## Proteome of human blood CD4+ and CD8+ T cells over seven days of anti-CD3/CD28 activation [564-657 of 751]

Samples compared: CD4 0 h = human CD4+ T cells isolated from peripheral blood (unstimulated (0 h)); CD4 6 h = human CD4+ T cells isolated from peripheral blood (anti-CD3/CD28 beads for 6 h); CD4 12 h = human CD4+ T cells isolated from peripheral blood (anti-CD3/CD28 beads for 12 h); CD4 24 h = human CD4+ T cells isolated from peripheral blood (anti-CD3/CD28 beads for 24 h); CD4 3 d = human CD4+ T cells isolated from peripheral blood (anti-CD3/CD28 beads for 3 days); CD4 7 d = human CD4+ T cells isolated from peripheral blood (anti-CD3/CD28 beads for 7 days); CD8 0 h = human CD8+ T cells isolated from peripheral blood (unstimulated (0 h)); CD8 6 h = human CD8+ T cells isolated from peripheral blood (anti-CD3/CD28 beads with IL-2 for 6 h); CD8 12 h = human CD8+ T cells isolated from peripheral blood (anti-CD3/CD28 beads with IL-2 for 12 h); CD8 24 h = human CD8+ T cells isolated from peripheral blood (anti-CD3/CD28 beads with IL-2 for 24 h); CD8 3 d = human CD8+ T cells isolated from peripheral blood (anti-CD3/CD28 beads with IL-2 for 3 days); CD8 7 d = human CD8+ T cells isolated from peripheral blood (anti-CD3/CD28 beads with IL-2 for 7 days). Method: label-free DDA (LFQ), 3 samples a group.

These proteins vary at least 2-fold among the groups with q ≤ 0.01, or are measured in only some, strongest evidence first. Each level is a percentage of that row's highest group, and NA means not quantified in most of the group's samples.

| gene | description | CD4 0 h | CD4 6 h | CD4 12 h | CD4 24 h | CD4 3 d | CD4 7 d | CD8 0 h | CD8 6 h | CD8 12 h | CD8 24 h | CD8 3 d | CD8 7 d |
| --- | --- | --- | --- | --- | --- | --- | --- | --- | --- | --- | --- | --- | --- |
| YLPM1 | YLP motif-containing protein 1 | 91 | 88 | 75 | 69 | 72 | 47 | 76 | 81 | 100 | 77 | 59 | 43 |
| TPT1 | Translationally-controlled tumor protein | 34 | 37 | 73 | 72 | 75 | 100 | 40 | 49 | 42 | 93 | 75 | 90 |
| UBE2M | NEDD8-conjugating enzyme Ubc12 | 84 | 74 | 43 | 36 | 33 | 36 | 100 | 55 | 58 | 45 | 38 | 36 |
| TBCB | Tubulin-folding cofactor B | 95 | 100 | 80 | 86 | 77 | 74 | 77 | 82 | 96 | 80 | 50 | 45 |
| EIF3G | Eukaryotic translation initiation factor 3 subunit G | 57 | 48 | 71 | 85 | 100 | 84 | 64 | 51 | 63 | 85 | 84 | 81 |
| VRK1 | Serine/threonine-protein kinase VRK1 | 58 | 67 | 52 | 44 | 63 | 83 | 53 | 65 | 59 | 36 | 67 | 100 |
| CDV3 | Protein CDV3 homolog | 47 | 49 | 51 | 61 | 100 | 45 | 45 | 50 | 63 | 55 | 59 | 47 |
| NDUFS6 | NADH dehydrogenase [ubiquinone] iron-sulfur protein 6, mitochondrial | 83 | 84 | 100 | 78 | 41 | 33 | 99 | 86 | 93 | 63 | 68 | 55 |
| IVD | Isovaleryl-CoA dehydrogenase, mitochondrial | 53 | 50 | 49 | 46 | 40 | 42 | 81 | 100 | 68 | 82 | 54 | 58 |
| MOB1A | MOB kinase activator 1A | 74 | 69 | 56 | 52 | 32 | 39 | 63 | 100 | 70 | 58 | 40 | 60 |
| HSPA14 | Heat shock 70 kDa protein 14 | 47 | 42 | 59 | 65 | 90 | 84 | 60 | 57 | 68 | 94 | 100 | 95 |
| FLYWCH2 | FLYWCH family member 2 | 100 | 97 | 78 | 79 | 84 | 47 | 62 | 67 | 97 | 56 | 38 | 41 |
| DDX18 | ATP-dependent RNA helicase DDX18 | 45 | 53 | 64 | 74 | 73 | 65 | 60 | 52 | 60 | 80 | 100 | 69 |
| GATAD2A | Transcriptional repressor p66-alpha | 74 | 56 | 49 | 54 | 62 | 40 | 62 | 58 | 100 | 64 | 51 | 35 |
| IARS2 | Isoleucine--tRNA ligase, mitochondrial | 95 | 98 | 76 | 73 | 51 | 58 | 78 | 86 | 100 | 73 | 49 | 61 |
| PRKCH | Protein kinase C eta type | 93 | 77 | 69 | 61 | 42 | 44 | 100 | 89 | 94 | 96 | 64 | 90 |
| COX5A | Cytochrome c oxidase subunit 5A, mitochondrial | 90 | 96 | 80 | 91 | 56 | 49 | 100 | 91 | 99 | 85 | 58 | 56 |
| RANGAP1 | Ran GTPase-activating protein 1 | 64 | 64 | 71 | 97 | 100 | 74 | 48 | 68 | 69 | 88 | 94 | 66 |
| DHX30 | ATP-dependent RNA helicase DHX30 | 39 | 54 | 97 | 76 | 63 | 41 | 65 | 32 | 59 | 100 | 97 | 45 |
| PSD4 | PH and SEC7 domain-containing protein 4 | 32 | 41 | 39 | 42 | 74 | 100 | 39 | 50 | 26 | 45 | 70 | 79 |
| STIM1 | Stromal interaction molecule 1 | 84 | 67 | 68 | 47 | 62 | 40 | 100 | 84 | 68 | 53 | 36 | 52 |
| DDX54 | ATP-dependent RNA helicase DDX54 | 73 | 61 | 73 | 66 | 53 | 26 | 89 | 69 | 100 | 75 | 48 | 41 |
| PTGES3 | Prostaglandin E synthase 3 | 44 | 45 | 46 | 59 | 87 | 100 | 49 | 42 | 58 | 44 | 89 | 74 |
| RAB27A | Ras-related protein Rab-27A | 55 | 49 | 58 | 81 | 65 | 89 | 81 | 77 | 92 | 100 | 97 | 98 |
| DCK | Deoxycytidine kinase | 100 | 82 | 58 | 55 | 39 | 79 | 88 | 88 | 53 | 59 | 53 | 77 |
| WNK1 | Serine/threonine-protein kinase WNK1 | 100 | 73 | 57 | 61 | 56 | 48 | 79 | 45 | 47 | 39 | 40 | 40 |
| LSM5 | U6 snRNA-associated Sm-like protein LSm5 | 80 | 96 | 82 | 87 | 100 | 41 | 84 | 77 | 99 | 68 | 83 | 49 |
| DNPEP | Aspartyl aminopeptidase | 100 | 97 | 93 | 77 | 54 | 44 | 94 | 91 | 70 | 77 | 65 | 43 |
| NDUFAF4 | NADH dehydrogenase [ubiquinone] 1 alpha subcomplex assembly factor 4 | 69 | 66 | 75 | 87 | 61 | 65 | 36 | 58 | 100 | 74 | 66 | 60 |
| MAP4 | Microtubule-associated protein 4 | 62 | 58 | 56 | 59 | 100 | 76 | 48 | 52 | 57 | 58 | 59 | 59 |
| SMARCA4 | SWI/SNF-related matrix-associated actin-dependent regulator of chromatin subfamily A member 4 | 41 | 59 | 73 | 51 | 74 | 75 | 100 | 68 | 78 | 72 | 70 | 80 |
| NUDCD2 | NudC domain-containing protein 2 | 72 | 51 | 65 | 65 | 81 | 100 | 48 | 44 | 44 | 44 | 69 | 85 |
| DECR1 | 2,4-dienoyl-CoA reductase [(3E)-enoyl-CoA-producing], mitochondrial | 96 | 87 | 80 | 70 | 46 | 41 | 100 | 94 | 65 | 60 | 45 | 49 |
| NUP153 | Nuclear pore complex protein Nup153 | 55 | 62 | 68 | 70 | 100 | 69 | 33 | 56 | 68 | 80 | 78 | 57 |
| NACA | Nascent polypeptide-associated complex subunit alpha | 57 | 72 | 73 | 94 | 92 | 80 | 46 | 59 | 65 | 75 | 100 | 80 |
| FMNL1 | Formin-like protein 1 | 81 | 98 | 77 | 60 | 50 | 78 | 93 | 89 | 82 | 61 | 68 | 100 |
| GFPT1 | Glutamine--fructose-6-phosphate aminotransferase [isomerizing] 1 | 42 | 47 | 54 | 66 | 66 | 100 | 50 | 48 | 51 | 54 | 76 | 89 |
| BCLAF1 | Bcl-2-associated transcription factor 1 | 68 | 66 | 64 | 78 | 100 | 41 | 53 | 56 | 82 | 78 | 66 | 52 |
| TRIM56 | E3 ubiquitin-protein ligase TRIM56 | 72 | 39 | 68 | 52 | 58 | 31 | 37 | 40 | 100 | 73 | 58 | 35 |
| RAB1B | Ras-related protein Rab-1B | 51 | 53 | 46 | 49 | 61 | 100 | 60 | 59 | 47 | 45 | 59 | 85 |
| RPN2 | Dolichyl-diphosphooligosaccharide--protein glycosyltransferase subunit 2 | 50 | 53 | 55 | 49 | 48 | 100 | 52 | 59 | 43 | 47 | 70 | 90 |
| AAK1 | AP2-associated protein kinase 1 | 83 | 100 | 75 | 64 | 63 | 44 | 66 | 70 | 59 | 45 | 42 | 42 |
| ARPC4 | Actin-related protein 2/3 complex subunit 4 | 100 | 94 | 88 | 70 | 46 | 54 | 98 | 99 | 70 | 66 | 50 | 45 |
| VAMP2 | Vesicle-associated membrane protein 2 | 95 | 73 | 74 | 77 | 50 | 59 | 100 | 71 | 80 | 65 | 42 | 49 |
| FTSJ3 | pre-rRNA 2'-O-ribose RNA methyltransferase FTSJ3 | 30 | 36 | 52 | 66 | 100 | 61 | 42 | 34 | 56 | 72 | 94 | 76 |
| RPRD1B | Regulation of nuclear pre-mRNA domain-containing protein 1B | 59 | 100 | 75 | 62 | 57 | 39 | 74 | 79 | 85 | 55 | 42 | 49 |
| UBQLN2 | Ubiquilin-2 | 60 | 53 | 63 | 89 | 100 | 57 | 47 | 44 | 80 | 60 | 55 | 45 |
| EML4 | Echinoderm microtubule-associated protein-like 4 | 100 | 93 | 85 | 66 | 51 | 52 | 67 | 60 | 60 | 52 | 51 | 42 |
| ARPC2 | Actin-related protein 2/3 complex subunit 2 | 100 | 83 | 74 | 66 | 44 | 71 | 100 | 83 | 81 | 67 | 54 | 58 |
| SF3B5 | Splicing factor 3B subunit 5 | 79 | 70 | 61 | 100 | 80 | 46 | 58 | 81 | 97 | 89 | 75 | 44 |
| PSMD13 | 26S proteasome non-ATPase regulatory subunit 13 | 38 | 55 | 58 | 66 | 71 | 100 | 49 | 55 | 43 | 63 | 89 | 95 |
| PSMC3 | 26S proteasome regulatory subunit 6A | 47 | 45 | 51 | 58 | 75 | 100 | 52 | 44 | 48 | 59 | 90 | 98 |
| SMARCA2 | SWI/SNF-related matrix-associated actin-dependent regulator of chromatin subfamily A member 2 | 100 | 76 | 64 | 64 | 57 | 41 | 65 | 78 | 69 | 53 | 51 | 43 |
| MIF | Macrophage migration inhibitory factor | 45 | 46 | 58 | 54 | 90 | 100 | 45 | 41 | 41 | 47 | 82 | 82 |
| FIS1 | Mitochondrial fission 1 protein | 89 | 90 | 86 | 72 | 43 | 50 | 100 | 88 | 96 | 73 | 52 | 54 |
| NIBAN1 | Protein Niban 1 | 93 | 87 | 75 | 87 | 42 | 60 | 100 | 89 | 98 | 80 | 57 | 68 |
| SNW1 | SNW domain-containing protein 1 | 53 | 61 | 65 | 69 | 100 | 63 | 49 | 51 | 78 | 75 | 87 | 63 |
| VDAC3 | Non-selective voltage-gated ion channel VDAC3 | 66 | 79 | 73 | 67 | 56 | 100 | 77 | 82 | 48 | 62 | 61 | 80 |
| KRI1 | Protein KRI1 homolog | 48 | 56 | 49 | 65 | 50 | 40 | 62 | 64 | 100 | 68 | 61 | 40 |
| THYN1 | Thymocyte nuclear protein 1 | 100 | 97 | 71 | 57 | 44 | 41 | 96 | 100 | 77 | 77 | 45 | 46 |
| NDUFB9 | NADH dehydrogenase [ubiquinone] 1 beta subcomplex subunit 9 | 82 | 86 | 66 | 67 | 49 | 51 | 100 | 79 | 81 | 57 | 44 | 47 |
| NFATC2 | Nuclear factor of activated T-cells, cytoplasmic 2 | 82 | 99 | 89 | 71 | 100 | 66 | 87 | 77 | 78 | 81 | 62 | 45 |
| SIT1 | Signaling threshold-regulating transmembrane adapter 1 | 79 | 100 | 79 | 74 | 58 | 64 | 40 | 66 | 56 | 48 | 45 | 61 |
| CDK9 | Cyclin-dependent kinase 9 | 61 | 60 | 67 | 73 | 93 | 56 | 39 | 44 | 100 | 71 | 84 | 78 |
| ZRANB2 | Zinc finger Ran-binding domain-containing protein 2 | 79 | 57 | 69 | 51 | 59 | 53 | 100 | 83 | 74 | 54 | 43 | 57 |
| SERPINB6 | Serpin B6 | 51 | 66 | 49 | 48 | 50 | 55 | 100 | 88 | 67 | 68 | 54 | 56 |
| ARID1A | AT-rich interactive domain-containing protein 1A | 56 | 58 | 51 | 57 | 100 | 54 | 35 | 58 | 67 | 64 | 64 | 49 |
| FGFR1OP2 | FGFR1 oncogene partner 2 | 100 | 89 | 80 | 63 | 58 | 47 | 84 | 74 | 69 | 73 | 52 | 57 |
| CD2 | T-cell surface antigen CD2 | 68 | 69 | 75 | 98 | 97 | 70 | 40 | 64 | 100 | 90 | 66 | 80 |
| SEPTIN6 | Septin-6 | 90 | 100 | 78 | 71 | 54 | 65 | 72 | 84 | 70 | 60 | 46 | 61 |
| PMPCB | Mitochondrial-processing peptidase subunit beta | 43 | 48 | 48 | 54 | 70 | 70 | 45 | 41 | 46 | 46 | 79 | 100 |
| BDH2 | Dehydrogenase/reductase SDR family member 6 | 76 | 100 | 68 | 53 | 42 | 46 | 90 | 86 | 82 | 63 | 42 | 54 |
| SAFB2 | Scaffold attachment factor B2 | 84 | 100 | 89 | 77 | 78 | 41 | 82 | 78 | 69 | 81 | 75 | 45 |
| UBQLN1 | Ubiquilin-1 | 58 | 71 | 60 | 71 | 100 | 84 | 54 | 49 | 48 | 50 | 65 | 66 |
| FYN/YES1 | Tyrosine-protein kinase Fyn | 57 | 37 | 70 | 59 | 44 | 63 | 80 | 72 | 61 | 100 | 95 | 91 |
| IKZF3 | Zinc finger protein Aiolos | 57 | 69 | 72 | 65 | 44 | 36 | 81 | 70 | 100 | 84 | 78 | 62 |
| SEPHS1 | Selenide, water dikinase 1 | 96 | 91 | 85 | 80 | 72 | 48 | 100 | 98 | 88 | 65 | 58 | 58 |
| HNRNPH2 | Heterogeneous nuclear ribonucleoprotein H2 | 54 | 68 | 79 | 53 | 45 | 54 | 100 | 81 | 70 | 54 | 54 | 45 |
| PTPRD | Receptor-type tyrosine-protein phosphatase delta | 98 | 89 | 53 | 60 | 44 | 44 | 76 | 100 | 100 | 48 | 48 | 56 |
| EDC4 | Enhancer of mRNA-decapping protein 4 | 50 | 60 | 58 | 52 | 75 | 100 | 47 | 52 | 51 | 39 | 72 | 93 |
| TIMM8A | Mitochondrial import inner membrane translocase subunit Tim8 A | 78 | 83 | 90 | 92 | 75 | 49 | 97 | 84 | 100 | 91 | 85 | 77 |
| GNAI2 | Guanine nucleotide-binding protein G(i) subunit alpha-2 | 94 | 100 | 95 | 75 | 57 | 75 | 90 | 92 | 78 | 56 | 48 | 64 |
| IDH3B | Isocitrate dehydrogenase [NAD] subunit beta, mitochondrial | 72 | 76 | 57 | 62 | 54 | 100 | 56 | 62 | 46 | 60 | 99 | 88 |
| COA6 | Cytochrome c oxidase assembly factor 6 homolog | 76 | 75 | 61 | 86 | 100 | 58 | 55 | 52 | 49 | 73 | 78 | 63 |
| PFKL | ATP-dependent 6-phosphofructokinase, liver type | 88 | 86 | 78 | 66 | 62 | 100 | 67 | 66 | 47 | 41 | 57 | 82 |
| CGGBP1 | CGG triplet repeat-binding protein 1 | 100 | 81 | 73 | 63 | 55 | 45 | 77 | 66 | 83 | 71 | 43 | 51 |
| M6PR | Cation-dependent mannose-6-phosphate receptor | 52 | 57 | 47 | 46 | 46 | 64 | 75 | 70 | 44 | 41 | 64 | 100 |
| DRAP1 | Dr1-associated corepressor | 55 | 60 | 41 | 55 | 35 | 59 | 56 | 55 | 80 | 100 | 40 | 57 |
| SLTM | SAFB-like transcription modulator | 100 | 93 | 72 | 83 | 91 | 66 | 77 | 85 | 83 | 72 | 74 | 48 |
| YWHAG | 14-3-3 protein gamma | 63 | 65 | 56 | 83 | 100 | 80 | 47 | 53 | 58 | 65 | 75 | 90 |
| SEC16A | Protein transport protein Sec16A | 76 | 61 | 63 | 65 | 100 | 58 | 45 | 61 | 99 | 81 | 58 | 45 |
| UBE2K | Ubiquitin-conjugating enzyme E2 K | 42 | 53 | 53 | 68 | 90 | 100 | 43 | 47 | 52 | 60 | 64 | 100 |
| TIMM13 | Mitochondrial import inner membrane translocase subunit Tim13 | 68 | 64 | 86 | 100 | 73 | 46 | 55 | 72 | 89 | 78 | 66 | 58 |
| UMPS | Uridine 5'-monophosphate synthase | 37 | 42 | 56 | 56 | 77 | 81 | 40 | 42 | 46 | 65 | 83 | 100 |